== Central carbon and redox metabolites in J774A.1 mouse macrophages under pentose phosphate pathway knockdown or drug inhibition ==

J774A.1 mouse macrophages were studied in two ways. Some cells carried stable shRNA knockdowns of 6-phosphogluconate dehydrogenase (6Pgd, the oxidative-branch enzyme that makes ribulose 5-phosphate) or transketolase (Tkt, a non-oxidative-branch enzyme that makes sedoheptulose 7-phosphate), and were compared with an empty-vector line. Others were wild-type cells treated for 24 hours with 6-aminonicotinamide or physcion, which inhibit 6Pgd, or with the thiamine antagonist oxythiamine, which blocks transketolase, and were compared with untreated cells. Targeted measurements covered glycolytic, pentose phosphate and TCA cycle intermediates, nucleotides, glutathione and itaconate, the immunomodulatory product of Irg1 (Acod1).

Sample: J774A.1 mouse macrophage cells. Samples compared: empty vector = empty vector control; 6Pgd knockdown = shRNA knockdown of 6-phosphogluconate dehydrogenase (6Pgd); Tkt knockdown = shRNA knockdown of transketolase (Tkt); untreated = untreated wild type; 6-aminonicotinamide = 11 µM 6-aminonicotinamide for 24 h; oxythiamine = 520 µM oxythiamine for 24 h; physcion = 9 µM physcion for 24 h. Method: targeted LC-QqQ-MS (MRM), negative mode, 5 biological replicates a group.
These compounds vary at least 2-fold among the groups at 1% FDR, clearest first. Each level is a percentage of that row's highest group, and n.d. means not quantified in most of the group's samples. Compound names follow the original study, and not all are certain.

compound	empty vector	6Pgd knockdown	Tkt knockdown	untreated	6-aminonicotinamide	oxythiamine	physcion
Itaconic acid	24	3	16	56	45	32	100
Glucose 6-phosphate	84	6	27	20	100	16	21
ATP	73	100	81	11	50	16	27
Sedoheptulose 7-phosphate	67	17	36	42	100	56	45
Glutathione	100	23	97	76	91	67	92
Citric acid	100	21	91	48	98	46	92
2-Oxoglutaric acid	38	59	100	26	28	26	44
Fructose 6-phosphate	84	40	100	29	75	30	38
Pentose phosphate	91	17	38	81	100	40	32
Pyruvic acid	28	100	84	32	37	41	43
Malic acid	39	100	65	48	57	31	54
Fructose 1,6-bisphosphate	31	61	100	21	79	24	40
NAD+	73	36	100	50	74	55	67
NADP+	54	39	100	43	48	45	60
ADP	50	56	100	30	65	34	57
Succinic acid	60	34	62	81	57	43	100
Lactic acid	26	61	100	42	53	34	37
Glyceraldehyde 3-phosphate	71	42	100	48	66	60	73

The 6Pgd knockdown has much less pentose phosphate than the empty-vector line (17 vs 91), and the Tkt knockdown has less sedoheptulose 7-phosphate (36 vs 67), as expected from the enzymes silenced, whereas 6-aminonicotinamide does not lower pentose phosphate. Itaconic acid is lower in both knockdowns than in the empty-vector line. Knockdowns should be read against the empty-vector line and drug treatments against untreated wild-type cells; the two controls differ markedly, for example in ATP (73 vs 11), so comparisons across the two arms are unreliable.